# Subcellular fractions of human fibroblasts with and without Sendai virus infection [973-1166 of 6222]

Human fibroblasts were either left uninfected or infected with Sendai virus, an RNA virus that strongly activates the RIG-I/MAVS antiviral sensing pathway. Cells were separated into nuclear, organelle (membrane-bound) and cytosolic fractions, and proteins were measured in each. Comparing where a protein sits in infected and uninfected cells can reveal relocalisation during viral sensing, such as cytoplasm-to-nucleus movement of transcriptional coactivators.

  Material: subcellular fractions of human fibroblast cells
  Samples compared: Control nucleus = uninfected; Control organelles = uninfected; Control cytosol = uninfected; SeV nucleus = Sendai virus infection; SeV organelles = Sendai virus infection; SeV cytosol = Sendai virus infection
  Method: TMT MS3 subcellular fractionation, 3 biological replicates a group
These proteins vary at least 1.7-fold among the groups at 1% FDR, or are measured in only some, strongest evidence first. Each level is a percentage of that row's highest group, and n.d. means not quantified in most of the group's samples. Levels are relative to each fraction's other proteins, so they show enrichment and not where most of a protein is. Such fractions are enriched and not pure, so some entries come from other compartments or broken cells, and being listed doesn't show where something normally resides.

gene,name,Control nucleus,Control organelles,Control cytosol,SeV nucleus,SeV organelles,SeV cytosol
SLC4A7,Sodium bicarbonate cotransporter 3,57,100,15,54,100,14
PPP3CB,Serine/threonine-protein phosphatase 2B catalytic subunit beta isoform,15,18,92,16,22,100
EBNA1BP2,Probable rRNA-processing protein EBP2,100,19,15,93,16,14
VAPB,Vesicle-associated membrane protein-associated protein B/C,61,100,16,60,97,15
SLC25A1,"Tricarboxylate transport protein, mitochondrial",76,100,14,64,84,14
TXNDC9,Thioredoxin domain-containing protein 9,17,18,100,17,18,96
CDKN2C,Cyclin-dependent kinase 4 inhibitor C,9,13,73,11,13,100
MCUB,"Calcium uniporter regulatory subunit MCUb, mitochondrial",73,100,13,74,100,11
CCAR1,Cell division cycle and apoptosis regulator protein 1,100,13,16,92,13,15
IRAK4,Interleukin-1 receptor-associated kinase 4,15,30,92,13,32,100
ANTXR2,Anthrax toxin receptor 2,47,72,12,53,100,12
BCAP29,B-cell receptor-associated protein 29,68,100,11,69,97,11
BOLA2,BolA-like protein 2,7,16,97,8,12,100
SMARCC2,SWI/SNF complex subunit SMARCC2,100,17,22,100,18,16
SLC35B2,Adenosine 3'-phospho 5'-phosphosulfate transporter 1,35,96,18,39,100,14
DBNL,Drebrin-like protein,19,18,94,19,20,100
CLIC4,Chloride intracellular channel protein 4,17,23,94,17,29,100
STAT3,Signal transducer and activator of transcription 3,20,30,100,18,30,99
ACSL3,Fatty acid CoA ligase Acsl3,66,87,18,76,100,17
LRRC59,Leucine-rich repeat-containing protein 59,98,95,14,100,87,11
POLR1G,DNA-directed RNA polymerase I subunit RPA34,100,17,18,99,17,15
C12orf57,Protein C10,14,19,87,16,18,100
TMEM165,Putative divalent cation/proton antiporter TMEM165,43,100,17,45,97,15
PITHD1,PITH domain-containing protein 1,13,13,100,14,14,91
ZDHHC3,Palmitoyltransferase ZDHHC3,48,100,11,58,89,10
CHMP5,Charged multivesicular body protein 5,15,15,80,16,19,100
MYOM1,Myomesin-1,7,9,95,8,9,100
ACBD3,Golgi resident protein GCP60,20,16,98,19,19,100
SRRT,Serrate RNA effector molecule homolog,100,18,34,100,15,33
PTPN12,Tyrosine-protein phosphatase non-receptor type 12,17,31,92,15,31,100
SET,Protein SET,95,18,100,84,18,97
ATAD2,ATPase family AAA domain-containing protein 2,90,17,18,100,18,15
TTC4,Tetratricopeptide repeat protein 4,18,23,97,18,24,100
CFAP36,Cilia- and flagella-associated protein 36,12,15,100,12,15,98
UTP14A,U3 small nucleolar RNA-associated protein 14 homolog A,100,19,17,94,14,15
ATP12A,Potassium-transporting ATPase alpha chain 2,41,100,10,42,93,8
SLC16A1,Monocarboxylate transporter 1,38,100,9,36,69,9
LPCAT2,Lysophosphatidylcholine acyltransferase 2,76,100,20,70,97,16
POP1,Ribonucleases P/MRP protein subunit POP1,96,19,23,100,17,23
FLOT2,Flotillin-2,52,97,13,45,100,13
CSNK1G3,Casein kinase I isoform gamma-3,53,100,13,54,92,15
ANKS3,Ankyrin repeat and SAM domain-containing protein 3,13,19,89,14,23,100
NEDD4,E3 ubiquitin-protein ligase NEDD4,14,31,100,15,28,98
OXA1L,Mitochondrial inner membrane protein OXA1L,81,100,16,81,84,16
YIPF3,Protein YIPF3,36,96,17,37,100,14
GBA1,Lysosomal acid glucosylceramidase,31,100,15,32,98,14
RRBP1,Ribosome-binding protein 1,91,100,17,89,92,16
DDX50,ATP-dependent RNA helicase DDX50,96,20,20,100,16,17
FADD,FAS-associated death domain protein,11,15,99,11,16,100
HDAC7,Histone deacetylase 7,15,23,100,19,21,90
INTS4,Integrator complex subunit 4,89,20,15,100,16,13
PQBP1,Polyglutamine-binding protein 1,100,17,34,95,15,31
PTRH2,"Peptidyl-tRNA hydrolase 2, mitochondrial",88,100,8,100,93,8
TNFRSF10D,Tumor necrosis factor receptor superfamily member 10D,46,100,14,30,77,12
TMCO1,Calcium load-activated calcium channel,93,96,14,93,100,13
DNMT1,DNA (cytosine-5)-methyltransferase 1,95,27,23,100,22,18
MCM3,DNA replication licensing factor MCM3,100,21,80,97,18,84
PKD2,Polycystin-2,75,100,19,75,86,17
IKBKB,Inhibitor of nuclear factor kappa-B kinase subunit beta,16,28,100,15,28,83
PCNP,PEST proteolytic signal-containing nuclear protein,29,10,89,30,12,100
UBXN4,UBX domain-containing protein 4,66,100,16,60,100,16
DDX39B,Spliceosome RNA helicase DDX39B,98,19,29,100,16,29
PRPF19,Pre-mRNA-processing factor 19,97,23,20,100,18,16
COPB1,Coatomer subunit beta,18,26,100,19,31,100
MORC2,ATPase MORC2,100,25,14,88,18,13
MOXD1,DBH-like monooxygenase protein 1,53,100,16,50,88,14
YARS1,"Tyrosine--tRNA ligase, cytoplasmic",22,20,98,23,25,100
PAK1,Serine/threonine-protein kinase PAK 1,17,31,98,16,35,100
SIK3,Serine/threonine-protein kinase SIK3,14,26,98,15,31,100
PHF2,Lysine-specific demethylase PHF2,100,19,14,98,18,12
SF3A2,Splicing factor 3A subunit 2,100,17,18,90,15,16
LMNB1,Lamin-B1,100,21,14,92,17,12
PAK2,Serine/threonine-protein kinase PAK 2,16,34,93,14,32,100
CAV1,Caveolin-1,53,100,17,61,79,18
KLC4,Kinesin light chain 4,15,22,93,17,22,100
PTK7,Inactive tyrosine-protein kinase 7,59,100,21,60,94,17
FZD1,Frizzled-1,58,100,13,55,92,12
UQCRC2,"Cytochrome b-c1 complex subunit 2, mitochondrial",71,100,17,69,87,17
TSNAX,Translin-associated protein X,20,19,86,17,19,100
SRSF11,Serine/arginine-rich splicing factor 11,81,14,18,100,13,15
DNAJC16,DnaJ homolog subfamily C member 16,80,100,17,75,93,16
BRD4,Bromodomain-containing protein 4,100,18,16,92,16,16
AHCYL2,Adenosylhomocysteinase 3,18,16,100,16,21,89
FAF1,FAS-associated factor 1,18,20,100,16,22,97
MAP2K4,Dual specificity mitogen-activated protein kinase kinase 4,14,25,99,14,23,100
MAPK8,Mitogen-activated protein kinase 8,14,19,91,14,19,100
CCL5,C-C motif chemokine 5,11,15,10,38,100,14
RWDD4,RWD domain-containing protein 4,16,22,100,14,25,100
LLPH,Protein LLP homolog,100,26,18,95,19,14
NFATC4,"Nuclear factor of activated T-cells, cytoplasmic 4",16,22,96,17,26,100
SSRP1,FACT complex subunit SSRP1,100,21,69,96,19,79
LXN,Latexin,8,10,100,9,13,94
SP3,Transcription factor Sp3,92,16,17,100,16,10
AAAS,Aladin,94,64,19,100,55,17
DDAH1,"N(G),N(G)-dimethylarginine dimethylaminohydrolase 1",20,35,100,19,34,96
CHD4,Chromodomain-helicase-DNA-binding protein 4,96,21,20,100,20,17
MAPRE1,Microtubule-associated protein RP/EB family member 1,18,27,98,20,28,100
DPM1,Dolichol-phosphate mannosyltransferase subunit 1,91,100,16,87,92,19
SEC23IP,SEC23-interacting protein,16,42,100,17,40,99
AK5,Adenylate kinase isoenzyme 5,15,22,100,15,23,91
H4C1,Histone H4,100,18,16,95,14,15
MIA3,Transport and Golgi organization protein 1 homolog,68,100,19,73,97,19
MEAK7,MTOR-associated protein MEAK7,14,29,100,14,31,97
PSMA2,Proteasome subunit alpha type-2,29,17,96,28,17,100
ELP2,Elongator complex protein 2,16,22,99,16,25,100
MGLL,Monoglyceride lipase,16,29,92,16,29,100
DCPS,m7GpppX diphosphatase,25,16,96,20,18,100
SAP30BP,SAP30-binding protein,75,20,100,77,18,100
CYB5B,Cytochrome b5 type B,100,58,10,91,54,9
HAGH,"Hydroxyacylglutathione hydrolase, mitochondrial",16,18,96,17,18,100
KIF5A,Kinesin heavy chain isoform 5A,14,22,94,16,28,100
ALDH9A1,4-trimethylaminobutyraldehyde dehydrogenase,22,24,100,21,25,99
MYOF,Myoferlin,55,98,20,54,100,20
PLPP3,Phospholipid phosphatase 3,69,100,15,54,88,17
TFAM,"Transcription factor A, mitochondrial",85,100,18,75,97,18
TIPRL,TIP41-like protein,16,20,87,15,22,100
PDS5B,Sister chromatid cohesion protein PDS5 homolog B,100,17,13,94,15,12
NOLC1,Nucleolar and coiled-body phosphoprotein 1,100,15,20,91,14,16
PSMB1,Proteasome subunit beta type-1,32,20,94,37,19,100
FHL2,Four and a half LIM domains protein 2,18,22,100,19,22,98
AASDHPPT,L-aminoadipate-semialdehyde dehydrogenase-phosphopantetheinyl transferase,16,21,100,13,22,96
TRMT5,tRNA (guanine(37)-N(1))-methyltransferase,37,19,91,31,17,100
SUPT16H,FACT complex subunit SPT16,100,20,65,90,18,70
NDUFB11,"NADH dehydrogenase [ubiquinone] 1 beta subcomplex subunit 11, mitochondrial",90,100,15,86,82,13
PEX19,Peroxisomal biogenesis factor 19,12,16,98,15,16,100
PSME2,Proteasome activator complex subunit 2,22,17,100,22,17,99
L1CAM,Neural cell adhesion molecule L1,56,100,21,51,91,19
NOL11,Nucleolar protein 11,100,27,19,95,20,18
RPN2,Dolichyl-diphosphooligosaccharide--protein glycosyltransferase subunit 2,65,92,18,63,100,16
SRSF9,Serine/arginine-rich splicing factor 9,100,21,19,96,21,16
RLIG1,RNA ligase 1,12,16,97,10,16,100
ZFAND1,AN1-type zinc finger protein 1,13,19,83,13,22,100
VBP1,Prefoldin subunit 3,18,26,92,18,28,100
CTPS2,CTP synthase 2,11,15,82,12,16,100
IQGAP1,Ras GTPase-activating-like protein IQGAP1,20,33,99,19,35,100
PSMB7,Proteasome subunit beta type-7,24,17,100,26,17,100
AGL,Glycogen debranching enzyme,14,51,90,14,34,100
RALY,RNA-binding protein Raly,100,23,15,88,16,12
SNRPB,Small nuclear ribonucleoprotein-associated proteins B and B',100,23,21,96,18,19
NOP53,Ribosome biogenesis protein NOP53,100,23,16,87,19,12
STAT1,Signal transducer and activator of transcription 1-alpha/beta,17,24,92,21,38,100
RBMX,"RNA-binding motif protein, X chromosome",95,22,19,100,21,17
ADAM9,Disintegrin and metalloproteinase domain-containing protein 9,64,100,19,62,97,18
SLC31A1,High affinity copper uptake protein 1,54,100,11,52,83,9
UBXN1,UBX domain-containing protein 1,26,18,97,26,20,100
NDUFA2,NADH dehydrogenase [ubiquinone] 1 alpha subcomplex subunit 2,72,100,17,68,87,16
UEVLD,Ubiquitin-conjugating enzyme E2 variant 3,18,32,96,19,31,100
WWTR1,WW domain-containing transcription regulator protein 1,25,9,93,23,9,100
H1-1,Histone H1.1,100,20,11,83,18,12
ATAD5,ATPase family AAA domain-containing protein 5,100,24,16,90,19,13
PSME1,Proteasome activator complex subunit 1,20,15,97,21,17,100
SMU1,WD40 repeat-containing protein SMU1,78,18,16,100,15,12
PRPF4,U4/U6 small nuclear ribonucleoprotein Prp4,98,17,21,100,13,20
CHMP4A,Charged multivesicular body protein 4a,12,11,93,13,16,100
SZRD1,SUZ RNA-binding domain-containing,14,18,100,15,21,86
TMOD3,Tropomodulin-3,26,18,97,27,19,100
GOLIM4,Golgi integral membrane protein 4,48,100,17,42,90,15
RBBP7,Histone-binding protein RBBP7,100,15,73,93,15,81
MATR3,Matrin-3,100,19,18,98,17,16
HNRNPAB,Heterogeneous nuclear ribonucleoprotein A/B,100,23,18,100,21,17
RBM27,RNA-binding protein 27,100,21,16,96,18,13
NOC3L,Nucleolar complex protein 3 homolog,82,21,14,100,19,12
IVNS1ABP,Influenza virus NS1A-binding protein,17,18,100,18,16,97
TRIP10,Cdc42-interacting protein 4,17,27,92,18,29,100
RABEP2,Rab GTPase-binding effector protein 2,18,19,100,18,22,98
MSRA,Mitochondrial peptide methionine sulfoxide reductase,17,17,98,17,17,100
HDHD2,Haloacid dehalogenase-like hydrolase domain-containing protein 2,10,9,90,10,9,100
RPN1,Dolichyl-diphosphooligosaccharide--protein glycosyltransferase subunit 1,96,96,22,91,100,22
CAPZA1,F-actin-capping protein subunit alpha-1,20,22,95,21,25,100
NMNAT1,Nicotinamide/nicotinic acid mononucleotide adenylyltransferase 1,95,26,15,100,22,12
HM13,Signal peptide peptidase,62,100,13,60,94,13
MCM2,DNA replication licensing factor MCM2,100,21,83,84,20,87
HNRNPDL,Heterogeneous nuclear ribonucleoprotein D-like,100,35,21,98,25,17
CDH11,Cadherin-11,69,100,15,68,92,15
CEBPB,CCAAT/enhancer-binding protein beta,45,12,15,100,17,19
SRRM2,Serine/arginine repetitive matrix protein 2,99,18,28,100,17,27
PSME3IP1,PSME3-interacting protein,46,13,90,38,13,100
PDCD6IP,Programmed cell death 6-interacting protein,18,38,95,19,40,100
DNTTIP2,Deoxynucleotidyltransferase terminal-interacting protein 2,92,18,15,100,16,15
HELLS,Lymphoid-specific helicase,97,25,16,100,20,15
COPS2,COP9 signalosome complex subunit 2,42,21,92,41,21,100
ASH2L,Set1/Ash2 histone methyltransferase complex subunit ASH2,100,17,33,98,15,32
CAPZB,F-actin-capping protein subunit beta,22,28,99,20,29,100
PSMA5,Proteasome subunit alpha type-5,24,18,100,24,20,100
IWS1,Protein IWS1 homolog,100,18,53,93,16,53
DIPK2A,Divergent protein kinase domain 2A,46,100,17,45,98,17
SAFB,Scaffold attachment factor B1,95,24,17,100,20,15
WAPL,Wings apart-like protein homolog,100,19,24,96,17,19
MRPL49,Large ribosomal subunit protein mL49,72,100,18,69,88,17
LRPPRC,"Leucine-rich PPR motif-containing protein, mitochondrial",80,100,21,79,93,20
PPP2CB,Serine/threonine-protein phosphatase 2A catalytic subunit beta isoform,22,19,100,23,21,100
EPS15,Epidermal growth factor receptor substrate 15,16,25,100,16,29,89
POR,NADPH--cytochrome P450 reductase,75,100,23,72,92,22
CDV3,Protein CDV3 homolog,21,25,98,19,27,100